== Metabolite profiles of human multiple myeloma cells with high or low NSD2 expression, with and without NSD2 knockdown ==

Multiple myeloma cells carrying the t(4;14) translocation overexpress NSD2, a histone methyltransferase that dimethylates H3K36 using S-adenosylmethionine (SAM) as its methyl donor. Isogenic myeloma lines with high or low NSD2 expression were compared, and each was also given stable shRNA knockdown of NSD2 with two separate hairpins or a control hairpin. Soluble metabolites were extracted from cell pellets and measured by hydrophilic-interaction LC-MS. SAM is also needed to methylate guanidinoacetate into creatine, so high NSD2 activity could compete with creatine synthesis for methyl groups.

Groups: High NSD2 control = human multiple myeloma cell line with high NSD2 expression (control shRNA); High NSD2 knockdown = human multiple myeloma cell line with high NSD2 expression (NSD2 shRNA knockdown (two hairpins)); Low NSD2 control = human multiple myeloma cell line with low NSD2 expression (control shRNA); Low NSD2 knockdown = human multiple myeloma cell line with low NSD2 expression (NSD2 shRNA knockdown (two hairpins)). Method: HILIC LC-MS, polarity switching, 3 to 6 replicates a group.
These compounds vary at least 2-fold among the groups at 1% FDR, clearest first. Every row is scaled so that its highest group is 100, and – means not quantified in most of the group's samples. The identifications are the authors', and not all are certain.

UMP | High NSD2 control = 13, High NSD2 knockdown = 9, Low NSD2 control = 100, Low NSD2 knockdown = 88
GMP | High NSD2 control = 16, High NSD2 knockdown = 13, Low NSD2 control = 100, Low NSD2 knockdown = 96
CMP | High NSD2 control = 16, High NSD2 knockdown = 14, Low NSD2 control = 100, Low NSD2 knockdown = 93
Cytidine | High NSD2 control = 27, High NSD2 knockdown = 5, Low NSD2 control = 100, Low NSD2 knockdown = 82
Guanidoacetic acid | High NSD2 control = 100, High NSD2 knockdown = 70, Low NSD2 control = 11, Low NSD2 knockdown = 8
AMP or dGMP | High NSD2 control = 20, High NSD2 knockdown = 14, Low NSD2 control = 100, Low NSD2 knockdown = 90
Hypoxanthine | High NSD2 control = 25, High NSD2 knockdown = 6, Low NSD2 control = 100, Low NSD2 knockdown = 78
Inosine | High NSD2 control = 32, High NSD2 knockdown = 7, Low NSD2 control = 100, Low NSD2 knockdown = 83
Deoxyadenosine | High NSD2 control = 100, High NSD2 knockdown = 43, Low NSD2 control = 8, Low NSD2 knockdown = 3
Aconitic acid | High NSD2 control = 9, High NSD2 knockdown = 39, Low NSD2 control = 55, Low NSD2 knockdown = 100
Fructose bisphosphate | High NSD2 control = 100, High NSD2 knockdown = 50, Low NSD2 control = 12, Low NSD2 knockdown = 8
Guanine | High NSD2 control = 29, High NSD2 knockdown = 7, Low NSD2 control = 91, Low NSD2 knockdown = 100
Adenosine | High NSD2 control = 40, High NSD2 knockdown = 20, Low NSD2 control = 100, Low NSD2 knockdown = 93
Spermidine | High NSD2 control = 100, High NSD2 knockdown = 70, Low NSD2 control = 19, Low NSD2 knockdown = 17
NAD+ | High NSD2 control = 29, High NSD2 knockdown = 29, Low NSD2 control = 100, Low NSD2 knockdown = 79
CAR 2:0 | High NSD2 control = 100, High NSD2 knockdown = 64, Low NSD2 control = 26, Low NSD2 knockdown = 25
Uridine | High NSD2 control = 66, High NSD2 knockdown = 21, Low NSD2 control = 100, Low NSD2 knockdown = 96
Nicotinamide | High NSD2 control = 100, High NSD2 knockdown = 88, Low NSD2 control = 27, Low NSD2 knockdown = 29
Acetoin | High NSD2 control = 34, High NSD2 knockdown = 29, Low NSD2 control = 100, Low NSD2 knockdown = 89
N1-Acetylspermidine or N8-Acetylspermidine | High NSD2 control = 10, High NSD2 knockdown = 30, Low NSD2 control = 91, Low NSD2 knockdown = 100
Thiamine | High NSD2 control = 100, High NSD2 knockdown = 53, Low NSD2 control = 30, Low NSD2 knockdown = 25
UTP | High NSD2 control = 65, High NSD2 knockdown = 100, Low NSD2 control = 22, Low NSD2 knockdown = 29
ATP or dGTP | High NSD2 control = 56, High NSD2 knockdown = 100, Low NSD2 control = 29, Low NSD2 knockdown = 27
2-Hydroxyglutaric acid | High NSD2 control = 39, High NSD2 knockdown = 57, Low NSD2 control = 100, Low NSD2 knockdown = 88
Glutamine | High NSD2 control = 95, High NSD2 knockdown = 100, Low NSD2 control = 30, Low NSD2 knockdown = 53
CDP | High NSD2 control = 41, High NSD2 knockdown = 67, Low NSD2 control = 96, Low NSD2 knockdown = 100
UDP | High NSD2 control = 43, High NSD2 knockdown = 47, Low NSD2 control = 100, Low NSD2 knockdown = 80
IMP | High NSD2 control = 33, High NSD2 knockdown = 23, Low NSD2 control = 100, Low NSD2 knockdown = 47
Succinic acid | High NSD2 control = 60, High NSD2 knockdown = 40, Low NSD2 control = 100, Low NSD2 knockdown = 78
Hexosamine phosphate | High NSD2 control = 100, High NSD2 knockdown = 87, Low NSD2 control = 57, Low NSD2 knockdown = 23
CTP | High NSD2 control = 38, High NSD2 knockdown = 100, Low NSD2 control = 33, Low NSD2 knockdown = 24
N-Acetylaspartic acid | High NSD2 control = 47, High NSD2 knockdown = 100, Low NSD2 control = 24, Low NSD2 knockdown = 41
Sedoheptulose 7-phosphate | High NSD2 control = 75, High NSD2 knockdown = 100, Low NSD2 control = 52, Low NSD2 knockdown = 28
Thiamine diphosphate | High NSD2 control = 100, High NSD2 knockdown = 100, Low NSD2 control = 51, Low NSD2 knockdown = 22
Mesaconic acid | High NSD2 control = 34, High NSD2 knockdown = 58, Low NSD2 control = 69, Low NSD2 knockdown = 100
XMP | High NSD2 control = 31, High NSD2 knockdown = 46, Low NSD2 control = 100, Low NSD2 knockdown = 85
3-Hydroxypropanoic acid | High NSD2 control = 34, High NSD2 knockdown = 66, Low NSD2 control = 100, Low NSD2 knockdown = 60
Glutathione | High NSD2 control = 53, High NSD2 knockdown = 40, Low NSD2 control = 100, Low NSD2 knockdown = 69
Deoxycytidine | High NSD2 control = 100, High NSD2 knockdown = 65, Low NSD2 control = 47, Low NSD2 knockdown = 45
2-Ketoisovaleric acid | High NSD2 control = 100, High NSD2 knockdown = 53, Low NSD2 control = 63, Low NSD2 knockdown = 43
NG-Monomethyl-L-arginine | High NSD2 control = 47, High NSD2 knockdown = 84, Low NSD2 control = 57, Low NSD2 knockdown = 100
dTMP | High NSD2 control = 55, High NSD2 knockdown = 48, Low NSD2 control = 100, Low NSD2 knockdown = 80

Guanidinoacetate, the creatine precursor that needs a SAM-dependent methylation, is highest in NSD2-high control cells and far lower in NSD2-low cells. Deoxyadenosine and spermidine follow the same pattern. Nucleoside monophosphates (UMP, GMP, CMP, AMP or dGMP, IMP) and nucleosides such as inosine and cytidine run the other way and are highest in NSD2-low cells. The high- and low-NSD2 lines are isogenic, and replicates are repeat cultures of these lines rather than separate individuals. Knockdown in NSD2-high cells shifts guanidinoacetate only partly toward the low-NSD2 level.